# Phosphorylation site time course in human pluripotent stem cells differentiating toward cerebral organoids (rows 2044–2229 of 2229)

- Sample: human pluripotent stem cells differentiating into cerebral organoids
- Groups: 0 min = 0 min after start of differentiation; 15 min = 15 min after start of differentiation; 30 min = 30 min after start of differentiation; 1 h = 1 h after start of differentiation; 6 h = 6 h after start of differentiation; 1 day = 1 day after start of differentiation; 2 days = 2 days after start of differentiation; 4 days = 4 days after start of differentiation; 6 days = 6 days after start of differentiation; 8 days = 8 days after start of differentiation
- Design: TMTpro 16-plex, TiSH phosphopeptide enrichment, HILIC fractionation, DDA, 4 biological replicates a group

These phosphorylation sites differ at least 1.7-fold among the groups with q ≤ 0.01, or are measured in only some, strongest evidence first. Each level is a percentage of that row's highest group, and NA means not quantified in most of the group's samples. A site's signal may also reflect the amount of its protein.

symbol,residue,accession,protein,0 min,15 min,30 min,1 h,6 h,1 day,2 days,4 days,6 days,8 days
RAB11FIP5,S482,Q9BXF6,Rab11 family-interacting protein 5,57,61,63,63,63,69,100,70,66,81
CHAF1A,S203,Q13111,Chromatin assembly factor 1 subunit A,100,83,84,99,72,75,98,49,48,53
RBM12B,S798,Q8IXT5,RNA-binding protein 12B,59,55,66,67,65,67,64,92,97,100
WIZ,S1012,O95785,Protein Wiz,56,58,61,60,59,69,74,82,96,100
TCOF1,S1376,Q13428,Treacle protein,79,74,69,70,81,73,100,63,59,50
EVL,S331,Q9UI08,Ena/VASP-like protein,56,50,53,51,52,50,84,67,95,100
PLEKHO1,S227,Q53GL0,Pleckstrin homology domain-containing family O member 1,53,50,49,57,58,75,82,92,98,100
DDX46,S26,Q7L014,Probable ATP-dependent RNA helicase DDX46,100,86,100,98,71,60,37,63,96,79
SMARCC1,S830,Q92922,SWI/SNF complex subunit SMARCC1,64,65,67,63,57,69,77,100,90,83
LSR,S579,Q86X29,Lipolysis-stimulated lipoprotein receptor,100,98,93,92,94,82,78,68,57,60
UBA1,S13,P22314,Ubiquitin-like modifier-activating enzyme 1,80,88,91,100,81,75,48,74,76,77
H3C15,S29,Q71DI3,Histone H3.2,70,73,75,58,78,75,100,86,93,98
PANK1,S215,Q8TE04,Pantothenate kinase 1,95,95,88,93,96,100,86,66,56,56
ARAP3,S1337,Q8WWN8,"Arf-GAP with Rho-GAP domain, ANK repeat and PH domain-containing protein 3",51,49,56,53,54,61,59,74,100,82
RIF1,T1806,Q5UIP0,Telomere-associated protein RIF1,100,79,55,52,92,90,65,61,57,60
PRKAB1,S108,Q9Y478,5'-AMP-activated protein kinase subunit beta-1,64,58,50,54,61,67,55,89,100,94
WDR55,S14,Q9H6Y2,WD repeat-containing protein 55,100,92,82,98,73,67,76,55,66,62
HECW1,S68,Q76N89,E3 ubiquitin-protein ligase HECW1,67,70,67,67,64,65,68,48,56,100
CTR9,S1072,Q6PD62,RNA polymerase-associated protein CTR9 homolog,89,82,84,86,77,59,43,63,100,79
VRK3,S129,Q8IV63,Serine/threonine-protein kinase VRK3,100,90,81,90,72,70,89,49,53,53
TIMELESS,S1121,Q9UNS1,Protein timeless homolog,91,81,85,89,76,75,100,61,55,55
CHAMP1,S308,Q96JM3,Chromosome alignment-maintaining phosphoprotein 1,56,55,60,58,57,65,57,100,87,83
NASP,S497,P49321,Nuclear autoantigenic sperm protein,84,95,86,79,100,96,75,70,55,48
DPF2,T248,Q92785,Zinc finger protein ubi-d4,55,54,48,54,67,87,56,100,85,94
EPB41,S104,P11171,Protein 4.1,50,41,43,44,42,54,71,55,100,88
MAP1A,S2664,P78559,Microtubule-associated protein 1A,56,52,48,47,57,74,60,57,76,100
SRRM1,S465,Q8IYB3,Serine/arginine repetitive matrix protein 1,55,58,60,58,60,65,42,100,84,67
BCOR,S1410,Q6W2J9,BCL-6 corepressor,87,93,90,91,100,94,62,45,43,52
SSH3,S653,Q8TE77,Protein phosphatase Slingshot homolog 3,89,79,82,90,100,89,80,66,60,55
SRSF4,S406,Q08170,Serine/arginine-rich splicing factor 4,100,96,99,89,88,75,55,51,95,73
SRSF1,S2,Q07955,Serine/arginine-rich splicing factor 1,39,44,36,39,43,42,55,100,47,64
ZC3H18,S118,Q86VM9,Zinc finger CCCH domain-containing protein 18,50,48,58,61,55,53,62,93,100,88
PHF3,S1975,Q92576,PHD finger protein 3,97,84,77,75,84,85,100,71,71,57
ACACA,S80,Q13085,Acetyl-CoA carboxylase 1,62,45,47,46,60,49,63,100,53,40
KIF18B,S682,Q86Y91,Kinesin-like protein KIF18B,95,87,88,100,83,74,86,51,56,53
HTATSF1,S498,O43719,17S U2 SnRNP complex component HTATSF1,55,51,58,60,56,59,71,92,100,87
LARP1,S1040,Q6PKG0,La-related protein 1,64,59,58,60,56,60,69,98,100,97
PPP1R1A,S67,Q13522,Protein phosphatase 1 regulatory subunit 1A,49,50,49,47,50,54,54,56,71,100
DLEU7,S85,Q6UYE1,Leukemia-associated protein 7,81,87,88,100,92,68,54,58,74,78
FTH1,S179,P02794,Ferritin heavy chain,100,100,100,100,96,71,56,65,77,74
PAF1,S440,Q8N7H5,RNA polymerase II-associated factor 1 homolog,74,57,59,64,57,61,56,78,100,83
MATR3,S766,P43243,Matrin-3,48,54,52,50,52,64,47,99,83,100
CDCA2,S756,Q69YH5,Cell division cycle-associated protein 2,83,87,88,88,85,100,67,67,59,51
SLC2A1,S490,P11166,"Solute carrier family 2, facilitated glucose transporter member 1",55,52,55,55,56,55,62,91,100,61
PRAG1,S696,Q86YV5,Inactive tyrosine-protein kinase PRAG1,100,87,90,93,81,66,64,84,65,56
CSNK2B,S209,P67870,Casein kinase II subunit beta,85,86,71,76,83,73,100,45,51,54
ARFGEF1,S1566,Q9Y6D6,Brefeldin A-inhibited guanine nucleotide-exchange protein 1,76,90,93,100,73,85,64,60,56,61
KSR1,S311,Q8IVT5,Kinase suppressor of Ras 1,51,55,41,48,53,71,41,69,100,87
USP42,S856,Q9H9J4,Ubiquitin carboxyl-terminal hydrolase 42,59,54,63,69,57,65,73,96,100,90
NCL,S591,P19338,Nucleolin,85,76,72,69,73,63,50,100,68,53
APC,S2260,P25054,Adenomatous polyposis coli protein,50,56,54,53,51,58,66,65,80,100
NES,T1003,P48681,Nestin,54,55,54,51,52,57,58,95,94,100
SRRM2,S566,Q9UQ35,Serine/arginine repetitive matrix protein 2,100,93,82,85,95,78,40,45,99,80
MREG,S213,Q8N565,Melanoregulin,92,87,100,89,91,82,62,55,69,83
CTDSPL2,S33,Q05D32,CTD small phosphatase-like protein 2,48,53,52,58,55,70,59,86,100,98
CBX1,S89,P83916,Chromobox protein homolog 1,55,59,60,56,55,64,63,100,75,89
WIZ,S1017,O95785,Protein Wiz,53,54,53,52,52,60,70,79,90,100
RTN4,S107,Q9NQC3,Reticulon-4,57,58,57,59,64,64,63,91,100,72
SRRM1,S209,Q8IYB3,Serine/arginine repetitive matrix protein 1,100,97,94,87,86,65,47,57,88,76
BOD1L1,S635,Q8NFC6,Biorientation of chromosomes in cell division protein 1-like 1,55,62,67,72,59,65,59,69,78,100
SEC62,S117,Q99442,Translocation protein SEC62,61,83,91,83,61,83,52,100,72,82
TCOF1,T983,Q13428,Treacle protein,80,70,82,100,70,74,70,65,64,56
CALU,S44,O43852,Calumenin,68,71,52,63,69,76,42,84,96,100
ILF3,S382,Q12906,Interleukin enhancer-binding factor 3,85,70,76,75,76,69,100,45,54,45
SALL1,S593,Q9NSC2,Sal-like protein 1,75,100,75,86,95,95,67,71,42,43
SLC44A2,T14,Q8IWA5,Choline transporter-like protein 2,98,96,96,95,97,100,99,57,55,87
SRSF7,S233,Q16629,Serine/arginine-rich splicing factor 7,79,79,83,85,77,66,55,67,100,77
NUCKS1,S54,Q9H1E3,Nuclear ubiquitous casein and cyclin-dependent kinase substrate 1,69,67,62,68,54,50,58,95,100,82
DBI,S2,P07108,Acyl-CoA-binding protein,100,85,80,82,74,62,57,75,59,56
AKAP17A,S640,Q02040,A-kinase anchor protein 17A,79,72,69,78,65,52,47,83,100,69
TJP3,S346,O95049,Tight junction protein ZO-3,85,84,87,93,89,89,100,95,70,54
WDHD1,S394,O75717,WD repeat and HMG-box DNA-binding protein 1,75,100,84,87,82,89,65,70,51,47
COIL,T122,P38432,Coilin,100,98,88,92,81,80,93,56,60,61
PGM1,S117,P36871,Phosphoglucomutase-1,76,73,78,77,68,63,51,62,74,100
SLC16A2,T80,P36021,Monocarboxylate transporter 8,89,89,85,92,78,85,56,71,92,100
RANBP2,S2280,P49792,E3 SUMO-protein ligase RanBP2,68,72,69,71,74,63,100,44,50,49
NASP,S176,P49321,Nuclear autoantigenic sperm protein,87,94,98,96,94,100,79,85,61,56
SLC1A5,S535,Q15758,Neutral amino acid transporter B(0),100,99,90,87,97,87,91,64,76,57
ANK2,S2127,Q01484,Ankyrin-2,81,86,85,80,89,100,81,55,68,86
TRIM28,T536,Q13263,Transcription intermediary factor 1-beta,64,59,60,61,59,60,50,59,65,100
SEC61B,S17,P60468,Protein transport protein Sec61 subunit beta,76,100,90,81,76,65,62,56,53,70
SRRM2,S1014,Q9UQ35,Serine/arginine repetitive matrix protein 2,98,95,91,100,80,79,84,58,65,67
ID4,S5,P47928,DNA-binding protein inhibitor ID-4,70,67,66,62,65,61,54,75,87,100
UBN1,S493,Q9NPG3,Ubinuclein-1,100,89,88,93,69,73,84,51,55,60
THOC5,T328,Q13769,THO complex subunit 5,62,49,55,58,57,54,70,71,100,61
YTHDC1,S294,Q96MU7,YTH domain-containing protein 1,94,92,100,97,94,72,53,53,91,75
NUCKS1,S240,Q9H1E3,Nuclear ubiquitous casein and cyclin-dependent kinase substrate 1,62,55,50,52,43,42,48,100,96,65
PLXNA1,T1615,Q9UIW2,Plexin-A1,55,55,53,53,66,73,66,66,86,100
HNRNPU,S271,Q00839,Heterogeneous nuclear ribonucleoprotein U,100,92,81,98,57,67,85,41,49,54
PRKDC,S2624,P78527,DNA-dependent protein kinase catalytic subunit,65,62,63,64,62,49,48,100,70,49
SORBS1,T349,Q9BX66,Sorbin and SH3 domain-containing protein 1,98,100,98,93,97,83,82,57,57,56
EIF4G1,S1147,Q04637,Eukaryotic translation initiation factor 4 gamma 1,96,100,93,85,78,91,65,61,54,46
PFKFB2,S483,O60825,"6-phosphofructo-2-kinase/fructose-2,6-bisphosphatase 2",57,54,59,60,56,80,60,70,77,100
CBX3,S176,Q13185,Chromobox protein homolog 3,100,95,88,99,74,54,60,59,66,59
GRIP1,S847,Q9Y3R0,Glutamate receptor-interacting protein 1,59,57,56,61,58,63,93,73,84,100
RAB21,T200,Q9UL25,Ras-related protein Rab-21,56,63,70,76,54,54,55,60,84,100
PRP4K,S60,Q13523,Serine/threonine-protein kinase PRP4 homolog,59,52,39,46,49,70,44,75,100,90
PPIG,S636,Q13427,Peptidyl-prolyl cis-trans isomerase G,95,90,100,97,96,59,54,72,79,71
FLNA,S2158,P21333,Filamin-A,77,83,86,100,79,76,66,53,62,69
DCAF10,S63,Q5QP82,DDB1- and CUL4-associated factor 10,62,63,60,59,64,56,74,76,92,100
MAP3K21,S528,Q5TCX8,Mitogen-activated protein kinase kinase kinase 21,88,93,91,100,88,84,67,57,56,63
ZNF532,S298,Q9HCE3,Zinc finger protein 532,96,96,95,100,99,93,73,76,64,55
TDRD3,S535,Q9H7E2,Tudor domain-containing protein 3,84,78,81,80,77,84,100,66,65,54
PATZ1,S378,Q9HBE1,"POZ-, AT hook-, and zinc finger-containing protein 1",93,95,82,78,99,100,70,70,71,55
TLE5,S196,Q08117,TLE family member 5,51,47,40,47,42,53,43,66,79,100
NCL,S563,P19338,Nucleolin,91,100,89,81,92,100,79,71,57,50
DDX46,S104,Q7L014,Probable ATP-dependent RNA helicase DDX46,91,90,86,83,78,58,50,60,100,75
SF3A3,S295,Q12874,Splicing factor 3A subunit 3,100,94,100,100,79,60,48,83,80,43
DAG1,T790,Q14118,Dystroglycan 1,48,60,62,71,61,61,100,88,83,59
PTPN12,S435,Q05209,Tyrosine-protein phosphatase non-receptor type 12,56,54,58,55,65,66,64,100,85,80
NELFE,S51,P18615,Negative elongation factor E,62,48,50,52,58,57,62,65,100,62
BCAR1,S685,A0A2R8Y596,Breast cancer anti-estrogen resistance protein 1,66,68,61,57,66,67,50,58,64,100
DNTTIP1,S161,Q9H147,Deoxynucleotidyltransferase terminal-interacting protein 1,100,84,86,91,80,69,78,55,60,71
NASP,S451,P49321,Nuclear autoantigenic sperm protein,63,56,58,54,60,62,100,83,89,83
HDGFL2,S625,Q7Z4V5,Hepatoma-derived growth factor-related protein 2,60,58,46,54,56,67,50,76,100,86
GTF3C2,S220,Q8WUA4,General transcription factor 3C polypeptide 2,82,77,72,72,73,73,100,53,54,49
HMGA1,S44,P17096,High mobility group protein HMG-I/HMG-Y,88,94,100,96,77,74,55,91,75,53
SALL2,S222,Q9Y467,Sal-like protein 2,64,54,60,62,56,63,56,99,100,57
EPHA1,S910,P21709,Ephrin type-A receptor 1,84,67,91,100,77,76,57,56,53,58
TLN1,S425,Q9Y490,Talin-1,100,91,76,81,88,86,59,56,66,60
ADD2,S697,P35612,Beta-adducin,84,91,89,91,87,90,100,63,57,62
CALD1,S759,Q05682,Caldesmon,100,91,82,82,90,93,91,61,62,51
NUMA1,S395,Q14980,Nuclear mitotic apparatus protein 1,61,57,60,57,57,60,61,100,88,71
GPATCH4,T4,Q5T3I0,G patch domain-containing protein 4,99,96,100,98,94,87,77,71,64,58
KIF2C,S187,Q99661,Kinesin-like protein KIF2C,73,73,67,75,87,100,95,70,74,54
ESPNL,S635,Q6ZVH7,Espin-like protein,57,52,56,57,56,57,53,57,87,100
TP53BP1,S500,Q12888,TP53-binding protein 1,62,61,67,65,54,62,95,63,72,100
TP53BP1,S771,Q12888,TP53-binding protein 1,90,98,93,100,75,74,95,56,66,67
CCAR2,S626,Q8N163,Cell cycle and apoptosis regulator protein 2,63,62,69,66,63,69,57,100,93,86
CDK12,T514,Q9NYV4,Cyclin-dependent kinase 12,88,96,87,87,100,88,83,57,61,62
MAP1S,S871,Q66K74,Microtubule-associated protein 1S,56,64,65,61,53,87,74,65,76,100
MCM6,S762,Q14566,DNA replication licensing factor MCM6,74,70,76,74,64,57,51,89,100,79
SRSF7,S223,Q16629,Serine/arginine-rich splicing factor 7,100,91,100,98,86,69,54,59,64,70
TCOF1,T1358,Q13428,Treacle protein,90,84,82,83,90,94,100,65,58,57
LARP4B,T732,Q92615,La-related protein 4B,58,62,68,68,64,65,64,82,90,100
IWS1,S302,Q96ST2,Protein IWS1 homolog,60,56,63,64,52,59,53,100,84,74
NUCKS1,S113,Q9H1E3,Nuclear ubiquitous casein and cyclin-dependent kinase substrate 1,57,62,58,61,61,62,58,100,83,82
VEZF1,S197,Q14119,Vascular endothelial zinc finger 1,100,99,85,74,93,94,54,76,75,63
GIT1,S410,Q9Y2X7,ARF GTPase-activating protein GIT1,55,58,61,61,61,76,100,92,80,81
ZMYND8,S737,Q9ULU4,MYND-type zinc finger-containing chromatin reader ZMYND8,87,85,75,78,80,82,100,47,59,56
CTNND1,S352,O60716,Catenin delta-1,46,61,64,67,58,66,60,100,88,72
CAMKV,T427,Q8NCB2,CaM kinase-like vesicle-associated protein,79,76,87,85,69,69,57,56,63,100
MATR3,T741,P43243,Matrin-3,55,67,68,66,61,62,56,100,75,86
THRAP3,S746,Q9Y2W1,Thyroid hormone receptor-associated protein 3,92,100,91,79,80,74,62,68,61,57
DPYSL2,T509,Q16555,Dihydropyrimidinase-related protein 2,100,93,92,98,83,79,90,55,65,91
CLK4,S35,Q9HAZ1,Dual specificity protein kinase CLK4,86,100,77,81,91,79,62,66,70,56
ANKS1A,S649,Q92625,Ankyrin repeat and SAM domain-containing protein 1A,100,98,90,97,75,76,88,50,73,71
PTPN13,S1010,Q12923,Tyrosine-protein phosphatase non-receptor type 13,59,57,61,60,64,82,98,100,73,68
LEO1,S205,Q8WVC0,RNA polymerase-associated protein LEO1,57,54,60,63,57,50,73,75,100,90
SEPT6,T418,B1AMS2,Septin-6,51,55,54,53,54,57,56,50,81,100
SEMA4D,S788,Q92854,Semaphorin-4D,99,89,89,97,72,71,100,55,61,68
CRACD,S874,Q6ZU35,Capping protein-inhibiting regulator of actin dynamics,59,66,66,66,58,66,67,57,75,100
HOMER3,S159,Q9NSC5,Homer protein homolog 3,78,65,72,66,65,56,72,86,100,80
ANK2,S1905,Q01484,Ankyrin-2,89,93,84,76,100,88,69,56,59,78
MAPK3,Y204,P27361,Mitogen-activated protein kinase 3,67,64,72,63,52,62,66,84,100,96
SREK1,S441,Q8WXA9,Splicing regulatory glutamine/lysine-rich protein 1,56,65,59,64,62,73,68,96,88,100
RUNX1T1,S41,Q06455,Protein CBFA2T1,84,91,91,91,86,67,55,63,95,100
SFSWAP,S870,Q12872,"Splicing factor, suppressor of white-apricot homolog",74,75,67,73,68,56,59,100,94,75
PHLDB2,T404,Q86SQ0,Pleckstrin homology-like domain family B member 2,61,62,60,65,57,71,81,64,88,100
SCAF4,S1004,O95104,SR-related and CTD-associated factor 4,80,74,72,76,75,80,100,58,73,57
IWS1,S315,Q96ST2,Protein IWS1 homolog,60,64,68,65,56,60,57,100,82,74
HDGFL3,S162,Q9Y3E1,Hepatoma-derived growth factor-related protein 3,59,53,54,57,53,53,59,70,81,100
H1-4,T18,P10412,Histone H1.4,67,52,49,53,61,56,100,59,77,79
ATF7IP,S334,Q6VMQ6,Activating transcription factor 7-interacting protein 1,90,94,97,100,79,67,55,83,87,54
HMGN1,S7,P05114,Non-histone chromosomal protein HMG-14,79,86,81,84,91,75,56,81,100,88
TRA2A,S100,Q13595,Transformer-2 protein homolog alpha,85,83,83,86,82,77,51,67,100,78
CTNND1,S349,O60716,Catenin delta-1,57,66,68,68,64,62,74,100,80,71
KLC1,S524,Q07866,Kinesin light chain 1,58,60,59,57,58,67,61,74,77,100
ANKS1A,S647,Q92625,Ankyrin repeat and SAM domain-containing protein 1A,96,99,90,100,76,78,91,58,67,77
ARHGEF7,S694,Q14155,Rho guanine nucleotide exchange factor 7,62,59,60,63,57,60,61,81,100,85
PPP1R14A,S128,Q96A00,Protein phosphatase 1 regulatory subunit 14A,55,52,56,57,57,58,59,54,64,100
ARID1A,S363,O14497,AT-rich interactive domain-containing protein 1A,70,71,57,67,72,92,68,96,100,91
MAP1A,S1600,P78559,Microtubule-associated protein 1A,79,70,73,73,79,83,100,54,64,93
CBX1,S91,P83916,Chromobox protein homolog 1,64,63,65,58,61,70,67,100,93,98
HMGA1,S49,P17096,High mobility group protein HMG-I/HMG-Y,98,88,100,99,79,75,62,80,62,56
ZNF516,S116,Q92618,Zinc finger protein 516,62,62,59,63,57,66,100,66,73,64
SON,S142,P18583,Protein SON,73,68,62,67,71,86,52,77,98,100
PALM3,S439,A6NDB9,Paralemmin-3,100,98,98,93,93,99,97,68,57,64
NUP88,S517,Q99567,Nuclear pore complex protein Nup88,83,97,87,100,84,92,92,64,60,57
U2SURP,S974,O15042,U2 snRNP-associated SURP motif-containing protein,67,68,56,69,74,84,69,80,100,94
NAV1,S308,Q8NEY1,Neuron navigator 1,70,76,77,80,75,65,58,56,73,100
MAPK1,T185,P28482,Mitogen-activated protein kinase 1,73,61,68,67,54,55,69,58,100,76
SNRNP200,S225,O75643,U5 small nuclear ribonucleoprotein 200 kDa helicase,63,55,66,72,59,62,67,96,100,82
NASP,T464,P49321,Nuclear autoantigenic sperm protein,60,85,78,55,67,67,67,100,72,62
PPIL1,S149,Q9Y3C6,Peptidyl-prolyl cis-trans isomerase-like 1,89,84,85,86,75,60,57,88,100,74
HSPH1,S809,Q92598,Heat shock protein 105 kDa,86,85,84,82,78,83,100,58,74,72